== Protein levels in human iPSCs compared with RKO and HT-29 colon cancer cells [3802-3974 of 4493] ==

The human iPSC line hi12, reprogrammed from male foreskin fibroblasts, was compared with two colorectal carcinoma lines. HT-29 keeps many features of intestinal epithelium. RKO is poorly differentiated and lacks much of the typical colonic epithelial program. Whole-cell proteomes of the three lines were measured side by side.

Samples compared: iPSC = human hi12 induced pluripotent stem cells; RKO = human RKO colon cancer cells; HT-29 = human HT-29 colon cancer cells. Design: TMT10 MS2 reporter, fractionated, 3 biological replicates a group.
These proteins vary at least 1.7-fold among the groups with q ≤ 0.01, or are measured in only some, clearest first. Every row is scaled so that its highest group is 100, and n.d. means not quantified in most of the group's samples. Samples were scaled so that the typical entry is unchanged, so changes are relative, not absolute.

- RPF1 Ribosome production factor 1 [Q9H9Y2]	iPSC = 88, RKO = 100, HT-29 = 55
- LAMTOR2 Ragulator complex protein LAMTOR2 [Q9Y2Q5]	iPSC = 50, RKO = 55, HT-29 = 100
- PIKFYVE 1-phosphatidylinositol 3-phosphate 5-kinase [Q9Y2I7]	iPSC = 100, RKO = 95, HT-29 = 49
- ALAD Delta-aminolevulinic acid dehydratase [P13716]	iPSC = 44, RKO = 76, HT-29 = 100
- LRIG1 Leucine-rich repeats and immunoglobulin-like domains protein 1 [Q96JA1]	iPSC = 100, RKO = 35, HT-29 = 61
- EHMT1 [histone H3]-lysine(9) N-methyltransferase [A0A1B0GV09]	iPSC = 100, RKO = 59, HT-29 = 54
- BCLAF3 BCLAF1 and THRAP3 family member 3 [A2AJT9]	iPSC = 50, RKO = 44, HT-29 = 100
- PHF21A PHD finger protein 21A [Q96BD5]	iPSC = 100, RKO = 96, HT-29 = 44
- RMI1 RecQ-mediated genome instability protein 1 [Q9H9A7]	iPSC = 100, RKO = 43, HT-29 = 76
- VPS25 Vacuolar protein-sorting-associated protein 25 [Q9BRG1]	iPSC = 54, RKO = 100, HT-29 = 74
- DNAAF10 Dynein axonemal assembly factor 10 [Q96MX6]	iPSC = 100, RKO = 55, HT-29 = 94
- H1-10 Histone H1.10 [Q92522]	iPSC = 57, RKO = 83, HT-29 = 100
- SIRT3 NAD-dependent protein deacetylase sirtuin-3, mitochondrial [Q9NTG7]	iPSC = 100, RKO = 67, HT-29 = 44
- TRAPPC4 Trafficking protein particle complex subunit 4 [Q9Y296]	iPSC = 100, RKO = 80, HT-29 = 51
- ZCCHC17 Zinc finger CCHC domain-containing protein 17 [Q9NP64]	iPSC = 100, RKO = 55, HT-29 = 84
- RPS6 Small ribosomal subunit protein eS6 [P62753]	iPSC = 63, RKO = 51, HT-29 = 100
- KIZ Centrosomal protein kizuna [Q2M2Z5]	iPSC = 76, RKO = 45, HT-29 = 100
- HMOX1 Heme oxygenase 1 [P09601]	iPSC = 85, RKO = 100, HT-29 = 53
- TAF6 Transcription initiation factor TFIID subunit 6 [P49848]	iPSC = 100, RKO = 58, HT-29 = 90
- COX15 Heme A synthase COX15 [Q7KZN9]	iPSC = 65, RKO = 100, HT-29 = 37
- GOT1 Aspartate aminotransferase, cytoplasmic [P17174]	iPSC = 88, RKO = 56, HT-29 = 100
- BRWD1 Bromodomain and WD repeat-containing protein 1 [Q9NSI6]	iPSC = 100, RKO = 78, HT-29 = 55
- FCHSD2 F-BAR and double SH3 domains protein 2 [O94868]	iPSC = 43, RKO = 100, HT-29 = 85
- SUPV3L1 ATP-dependent RNA helicase SUPV3L1, mitochondrial [Q8IYB8]	iPSC = 56, RKO = 100, HT-29 = 67
- DAAM1 Disheveled-associated activator of morphogenesis 1 [Q9Y4D1]	iPSC = 100, RKO = 50, HT-29 = 62
- ACSL4 Long-chain-fatty-acid--CoA ligase 4 [O60488]	iPSC = 52, RKO = 100, HT-29 = 65
- COA6 Cytochrome c oxidase assembly factor 6 homolog [Q5JTJ3]	iPSC = 53, RKO = 100, HT-29 = 72
- ISCA1 Iron-sulfur cluster assembly 1 homolog, mitochondrial [Q9BUE6]	iPSC = 39, RKO = 64, HT-29 = 100
- EXOSC3 Exosome complex component RRP40 [Q9NQT5]	iPSC = 56, RKO = 100, HT-29 = 48
- RAMAC/RAMACL RNA guanine-N7 methyltransferase activating subunit [Q9BTL3]	iPSC = 66, RKO = 46, HT-29 = 100
- ENPP4 Bis(5'-adenosyl)-triphosphatase ENPP4 [Q9Y6X5]	iPSC = 46, RKO = 100, HT-29 = 97
- RND3 Rho-related GTP-binding protein RhoE [P61587]	iPSC = 100, RKO = 41, HT-29 = 83
- CHD7 Chromodomain-helicase-DNA-binding protein 7 [Q9P2D1]	iPSC = 100, RKO = 58, HT-29 = 63
- PRKAB1 5'-AMP-activated protein kinase subunit beta-1 [Q9Y478]	iPSC = 45, RKO = 61, HT-29 = 100
- FIP1L1 [A0A0B4J203]	iPSC = 100, RKO = 85, HT-29 = 54
- LIMCH1 LIM and calponin homology domains-containing protein 1 [Q9UPQ0]	iPSC = 52, RKO = 61, HT-29 = 100
- PLEKHM2 Pleckstrin homology domain-containing family M member 2 [Q8IWE5]	iPSC = 100, RKO = 98, HT-29 = 53
- SLC38A2 Sodium-coupled neutral amino acid symporter 2 [Q96QD8]	iPSC = 100, RKO = 41, HT-29 = 72
- GMNN Geminin [O75496]	iPSC = 100, RKO = 52, HT-29 = 78
- BAP1 Ubiquitin carboxyl-terminal hydrolase BAP1 [Q92560]	iPSC = 54, RKO = 100, HT-29 = 75
- TP53I11 Tumor protein p53-inducible protein 11 [E9PNB3]	iPSC = 54, RKO = 38, HT-29 = 100
- C1orf198 Uncharacterized protein C1orf198 [Q9H425]	iPSC = 100, RKO = 57, HT-29 = 100
- EEF1E1 Eukaryotic translation elongation factor 1 epsilon-1 [O43324]	iPSC = 51, RKO = 100, HT-29 = 63
- AKAP8L A-kinase anchor protein 8-like [Q9ULX6]	iPSC = 100, RKO = 57, HT-29 = 81
- BRMS1L Breast cancer metastasis-suppressor 1-like protein [Q5PSV4]	iPSC = 98, RKO = 51, HT-29 = 100
- DUS1L tRNA-dihydrouridine(16/17) synthase [NAD(P)(+)]-like [Q6P1R4]	iPSC = 51, RKO = 87, HT-29 = 100
- SNUPN Snurportin-1 [O95149]	iPSC = 50, RKO = 63, HT-29 = 100
- THOP1 Thimet oligopeptidase [P52888]	iPSC = 57, RKO = 100, HT-29 = 65
- GRPEL2 GrpE protein homolog 2, mitochondrial [Q8TAA5]	iPSC = 100, RKO = 55, HT-29 = 54
- SNRPE Small nuclear ribonucleoprotein E [P62304]	iPSC = 77, RKO = 100, HT-29 = 22
- PEA15 Astrocytic phosphoprotein PEA-15 [Q15121]	iPSC = 91, RKO = 100, HT-29 = 51
- CTU1 Cytoplasmic tRNA 2-thiolation protein 1 [Q7Z7A3]	iPSC = 46, RKO = 100, HT-29 = 91
- SYVN1 E3 ubiquitin-protein ligase synoviolin [Q86TM6]	iPSC = 63, RKO = 100, HT-29 = 51
- MAN2A2 Alpha-mannosidase 2x [P49641]	iPSC = 38, RKO = 47, HT-29 = 100
- DEPDC1 DEP domain-containing protein 1A [Q5TB30]	iPSC = 100, RKO = 86, HT-29 = 46
- WASHC4 WASH complex subunit 4 [Q2M389]	iPSC = 77, RKO = 100, HT-29 = 51
- SPG11 Spatacsin [Q96JI7]	iPSC = 82, RKO = 100, HT-29 = 45
- POLR3F DNA-directed RNA polymerase III subunit RPC6 [Q9H1D9]	iPSC = 69, RKO = 100, HT-29 = 56
- PRPF39 Pre-mRNA-processing factor 39 [Q86UA1]	iPSC = 68, RKO = 100, HT-29 = 58
- DPM3 Dolichol-phosphate mannosyltransferase subunit 3 [Q9P2X0]	iPSC = 45, RKO = 100, HT-29 = 48
- HMGN3 High mobility group nucleosome-binding domain-containing protein 3 [A0A087WZE9]	iPSC = 100, RKO = 71, HT-29 = 44
- OTUD6B Deubiquitinase OTUD6B [Q8N6M0]	iPSC = 54, RKO = 100, HT-29 = 72
- ZDHHC6 Palmitoyltransferase ZDHHC6 [Q9H6R6]	iPSC = 43, RKO = 100, HT-29 = 59
- SKIL Ski-like protein [P12757]	iPSC = 74, RKO = 52, HT-29 = 100
- AEBP2 Zinc finger protein AEBP2 [Q6ZN18]	iPSC = 48, RKO = 100, HT-29 = 49
- PUS10 tRNA pseudouridine synthase Pus10 [Q3MIT2]	iPSC = 50, RKO = 70, HT-29 = 100
- CHKA Choline kinase alpha [P35790]	iPSC = 100, RKO = 96, HT-29 = 54
- PPT1 Palmitoyl-protein thioesterase 1 [P50897]	iPSC = 100, RKO = 54, HT-29 = 98
- STX10 Syntaxin-10 [O60499]	iPSC = 40, RKO = 51, HT-29 = 100
- DNAJB4 DnaJ homolog subfamily B member 4 [Q9UDY4]	iPSC = 48, RKO = 100, HT-29 = 59
- TOR1A Torsin-1A [O14656]	iPSC = 89, RKO = 100, HT-29 = 49
- BCL2L1 Bcl-2-like protein 1 [Q07817]	iPSC = 58, RKO = 46, HT-29 = 100
- ZFP37 Zinc finger protein 37 homolog [Q9Y6Q3]	iPSC = 40, RKO = 100, HT-29 = 39
- RNF25 E3 ubiquitin-protein ligase RNF25 [Q96BH1]	iPSC = 60, RKO = 100, HT-29 = 54
- DNTTIP1 Deoxynucleotidyltransferase terminal-interacting protein 1 [Q9H147]	iPSC = 80, RKO = 52, HT-29 = 100
- ZYG11B Protein zyg-11 homolog B [Q9C0D3]	iPSC = 100, RKO = 97, HT-29 = 46
- TMEM263 Transmembrane protein 263 [Q8WUH6]	iPSC = 52, RKO = 41, HT-29 = 100
- NDUFB3 NADH dehydrogenase [ubiquinone] 1 beta subcomplex subunit 3 [O43676]	iPSC = 50, RKO = 100, HT-29 = 48
- MTIF3 Translation initiation factor IF-3, mitochondrial [Q9H2K0]	iPSC = 49, RKO = 76, HT-29 = 100
- CKS2 Cyclin-dependent kinases regulatory subunit 2 [P33552]	iPSC = 60, RKO = 100, HT-29 = 58
- XXYLT1 Xyloside xylosyltransferase 1 [Q8NBI6]	iPSC = 100, RKO = 43, HT-29 = 82
- PHF10 PHD finger protein 10 [Q8WUB8]	iPSC = 56, RKO = 67, HT-29 = 100
- ZNF384 Zinc finger protein 384 [Q8TF68]	iPSC = 49, RKO = 100, HT-29 = 45
- GUSB Beta-glucuronidase [P08236]	iPSC = 75, RKO = 52, HT-29 = 100
- MOCS3 Adenylyltransferase and sulfurtransferase MOCS3 [O95396]	iPSC = 81, RKO = 54, HT-29 = 100
- CCDC71L Coiled-coil domain-containing protein 71L [Q8N9Z2]	iPSC = 100, RKO = 51, HT-29 = 46
- NDOR1 NADPH-dependent diflavin oxidoreductase 1 [Q9UHB4]	iPSC = 81, RKO = 100, HT-29 = 49
- CD58 Lymphocyte function-associated antigen 3 [P19256]	iPSC = 48, RKO = 47, HT-29 = 100
- GOLIM4 Golgi integral membrane protein 4 [O00461]	iPSC = 54, RKO = 68, HT-29 = 100
- FIGNL1 Fidgetin-like protein 1 [Q6PIW4]	iPSC = 66, RKO = 52, HT-29 = 100
- RFC5 Replication factor C subunit 5 [P40937]	iPSC = 88, RKO = 100, HT-29 = 57
- URGCP Up-regulator of cell proliferation [Q8TCY9]	iPSC = 57, RKO = 100, HT-29 = 96
- RING1 E3 ubiquitin-protein ligase RING1 [Q06587]	iPSC = 52, RKO = 100, HT-29 = 87
- DCTD Deoxycytidylate deaminase [P32321]	iPSC = 53, RKO = 100, HT-29 = 56
- PRMT6 Protein arginine N-methyltransferase 6 [Q96LA8]	iPSC = 100, RKO = 42, HT-29 = 81
- MINPP1 Multiple inositol polyphosphate phosphatase 1 [Q9UNW1]	iPSC = 100, RKO = 61, HT-29 = 57
- NIPSNAP2 Protein NipSnap homolog 2 [O75323]	iPSC = 66, RKO = 100, HT-29 = 52
- LSM3 U6 snRNA-associated Sm-like protein LSm3 [P62310]	iPSC = 83, RKO = 100, HT-29 = 43
- CYB5B Cytochrome b5 type B [H3BUX2]	iPSC = 100, RKO = 98, HT-29 = 54
- PIPSL Putative PIP5K1A and PSMD4-like protein [A2A3N6]	iPSC = 84, RKO = 100, HT-29 = 46
- ZMYND11 Zinc finger MYND domain-containing protein 11 [Q15326]	iPSC = 55, RKO = 100, HT-29 = 77
- DYNLL2 Dynein light chain 2, cytoplasmic [Q96FJ2]	iPSC = 93, RKO = 35, HT-29 = 100
- GPR89B/GPR89A Golgi pH regulator B [P0CG08]	iPSC = 100, RKO = 82, HT-29 = 35
- KIAA0753 Protein moonraker [Q2KHM9]	iPSC = 100, RKO = 79, HT-29 = 51
- CAMK2G Calcium/calmodulin-dependent protein kinase type II subunit gamma [Q13555]	iPSC = 56, RKO = 76, HT-29 = 100
- WAC WW domain-containing adapter protein with coiled-coil [Q9BTA9]	iPSC = 68, RKO = 100, HT-29 = 52
- COG5 Conserved oligomeric Golgi complex subunit 5 [Q9UP83]	iPSC = 55, RKO = 83, HT-29 = 100
- GPATCH2L G patch domain-containing protein 2-like [Q9NWQ4]	iPSC = 100, RKO = 54, HT-29 = 44
- OXNAD1 Oxidoreductase NAD-binding domain-containing protein 1 [Q96HP4]	iPSC = 100, RKO = 47, HT-29 = 77
- ARSB Arylsulfatase B [P15848]	iPSC = 100, RKO = 74, HT-29 = 44
- SH3RF1 E3 ubiquitin-protein ligase SH3RF1 [Q7Z6J0]	iPSC = 51, RKO = 100, HT-29 = 57
- LRRC8A Volume-regulated anion channel subunit LRRC8A [Q8IWT6]	iPSC = 64, RKO = 100, HT-29 = 54
- BCL7C B-cell CLL/lymphoma 7 protein family member C [Q8WUZ0]	iPSC = 53, RKO = 100, HT-29 = 40
- SRSF7 Serine/arginine-rich splicing factor 7 [Q16629]	iPSC = 100, RKO = 83, HT-29 = 58
- ZNF141/ZNF519/ZNF732 Zinc finger protein 141 [Q15928]	iPSC = 100, RKO = 37, HT-29 = n.d.
- PNPLA6 Patatin-like phospholipase domain-containing protein 6 [Q8IY17]	iPSC = 100, RKO = 75, HT-29 = 53
- LGALSL Galectin-related protein [Q3ZCW2]	iPSC = 76, RKO = 100, HT-29 = 34
- HDDC2 5'-deoxynucleotidase HDDC2 [Q7Z4H3]	iPSC = 56, RKO = 100, HT-29 = 58
- UBE2T Ubiquitin-conjugating enzyme E2 T [Q9NPD8]	iPSC = 56, RKO = 100, HT-29 = 68
- CDC23 Cell division cycle protein 23 homolog [Q9UJX2]	iPSC = 95, RKO = 100, HT-29 = 55
- ITPRIP Inositol 1,4,5-trisphosphate receptor-interacting protein [Q8IWB1]	iPSC = 61, RKO = 100, HT-29 = 47
- SDC1 Syndecan-1 [P18827]	iPSC = 48, RKO = 100, HT-29 = 60
- HAUS4 HAUS augmin-like complex subunit 4 [Q9H6D7]	iPSC = 92, RKO = 100, HT-29 = 41
- DNAL1 Dynein axonemal light chain 1 [Q4LDG9]	iPSC = 100, RKO = 50, HT-29 = 58
- BTBD10 BTB/POZ domain-containing protein 10 [Q9BSF8]	iPSC = 72, RKO = 100, HT-29 = 41
- NFE2L1 Endoplasmic reticulum membrane sensor NFE2L1 [Q14494]	iPSC = 100, RKO = 48, HT-29 = 67
- PPIL1 Peptidyl-prolyl cis-trans isomerase-like 1 [Q9Y3C6]	iPSC = 100, RKO = 53, HT-29 = 73
- RETSAT All-trans-retinol 13,14-reductase [Q6NUM9]	iPSC = 55, RKO = 100, HT-29 = 76
- PTRHD1 Putative peptidyl-tRNA hydrolase PTRHD1 [Q6GMV3]	iPSC = 100, RKO = 53, HT-29 = 96
- CAMKK1 Calcium/calmodulin-dependent protein kinase kinase 1 [Q8N5S9]	iPSC = 100, RKO = 51, HT-29 = 73
- LYRM1 LYR motif-containing protein 1 [O43325]	iPSC = 46, RKO = 78, HT-29 = 100
- NCAM1 Neural cell adhesion molecule 1 [P13591]	iPSC = 100, RKO = 48, HT-29 = 83
- PHF20 PHD finger protein 20 [Q9BVI0]	iPSC = 100, RKO = 48, HT-29 = 81
- NAA30 N-alpha-acetyltransferase 30 [Q147X3]	iPSC = 95, RKO = 100, HT-29 = 46
- PML Protein PML [P29590]	iPSC = 95, RKO = 55, HT-29 = 100
- RPS25 Small ribosomal subunit protein eS25 [P62851]	iPSC = 84, RKO = 56, HT-29 = 100
- PPP2CB Serine/threonine-protein phosphatase 2A catalytic subunit beta isoform [P62714]	iPSC = 96, RKO = 100, HT-29 = 53
- TK1 Thymidine kinase, cytosolic [P04183]	iPSC = 68, RKO = 57, HT-29 = 100
- TAPBP Tapasin [O15533]	iPSC = 35, RKO = 65, HT-29 = 100
- PPIP5K2 Inositol hexakisphosphate and diphosphoinositol-pentakisphosphate kinase 2 [O43314]	iPSC = 84, RKO = 56, HT-29 = 100
- LCLAT1 Lysocardiolipin acyltransferase 1 [Q6UWP7]	iPSC = 55, RKO = 67, HT-29 = 100
- TOR1B Torsin-1B [O14657]	iPSC = 49, RKO = 100, HT-29 = 56
- PRKCA Protein kinase C alpha type [P17252]	iPSC = 65, RKO = 53, HT-29 = 100
- CUL5 Cullin-5 [Q93034]	iPSC = 57, RKO = 96, HT-29 = 100
- APPL1 DCC-interacting protein 13-alpha [Q9UKG1]	iPSC = 100, RKO = 51, HT-29 = 74
- RECQL4 ATP-dependent DNA helicase Q4 [O94761]	iPSC = 81, RKO = 51, HT-29 = 100
- DR1 Protein Dr1 [Q01658]	iPSC = 63, RKO = 100, HT-29 = 54
- ACOT1/ACOT2 Acyl-coenzyme A thioesterase 1 [Q86TX2]	iPSC = 53, RKO = 100, HT-29 = 55
- NADK2 NAD kinase 2, mitochondrial [Q4G0N4]	iPSC = 46, RKO = 45, HT-29 = 100
- RIDA 2-iminobutanoate/2-iminopropanoate deaminase [P52758]	iPSC = 60, RKO = 100, HT-29 = 53
- TOMM5 Mitochondrial import receptor subunit TOM5 homolog [Q8N4H5]	iPSC = 55, RKO = 100, HT-29 = 35
- GMPPB Mannose-1-phosphate guanylyltransferase catalytic subunit beta [Q9Y5P6]	iPSC = 65, RKO = 45, HT-29 = 100
- SH3BP5 SH3 domain-binding protein 5 [O60239]	iPSC = 46, RKO = 100, HT-29 = 29
- MED22 Mediator of RNA polymerase II transcription subunit 22 [Q15528]	iPSC = 91, RKO = 56, HT-29 = 100
- NUDCD2 NudC domain-containing protein 2 [Q8WVJ2]	iPSC = 57, RKO = 55, HT-29 = 100
- ABI1 Abl interactor 1 [Q8IZP0]	iPSC = 56, RKO = 66, HT-29 = 100
- CPNE2 Copine-2 [Q96FN4]	iPSC = 42, RKO = 100, HT-29 = 53
- BORCS7 BLOC-1-related complex subunit 7 [Q96B45]	iPSC = 47, RKO = 69, HT-29 = 100
- LDAH Lipid droplet-associated hydrolase [Q9H6V9]	iPSC = 100, RKO = 54, HT-29 = 67
- NEK9 Serine/threonine-protein kinase Nek9 [Q8TD19]	iPSC = 100, RKO = 70, HT-29 = 56
- ARL15 ADP-ribosylation factor-like protein 15 [Q9NXU5]	iPSC = 90, RKO = 51, HT-29 = 100
- SH3PXD2A SH3 and PX domain-containing protein 2A [Q5TCZ1]	iPSC = 43, RKO = 100, HT-29 = 41
- MARCHF7 E3 ubiquitin-protein ligase MARCHF7 [Q9H992]	iPSC = 100, RKO = 52, HT-29 = 41
- DYNC2H1 Cytoplasmic dynein 2 heavy chain 1 [Q8NCM8]	iPSC = 70, RKO = 100, HT-29 = 54
- APPL2 DCC-interacting protein 13-beta [Q8NEU8]	iPSC = 54, RKO = 100, HT-29 = 97
- COX16/SYNJ2BP Cytochrome c oxidase assembly protein COX16 homolog, mitochondrial [Q9P0S2]	iPSC = 100, RKO = 69, HT-29 = 54
- ATP6AP2 Renin receptor [O75787]	iPSC = 87, RKO = 55, HT-29 = 100
- THOC6 THO complex subunit 6 [Q86W42]	iPSC = 62, RKO = 100, HT-29 = 53
- GON4L GON-4-like protein [Q3T8J9]	iPSC = 100, RKO = 56, HT-29 = 87
- N4BP2L2 NEDD4-binding protein 2-like 2 [Q92802]	iPSC = 56, RKO = 56, HT-29 = 100
- RBMXL1 RNA binding motif protein, X-linked-like-1 [Q96E39]	iPSC = 92, RKO = 100, HT-29 = 56
- HDAC7 Histone deacetylase 7 [Q8WUI4]	iPSC = 100, RKO = 57, HT-29 = 88
- LRCH3 DISP complex protein LRCH3 [Q96II8]	iPSC = 66, RKO = 100, HT-29 = 53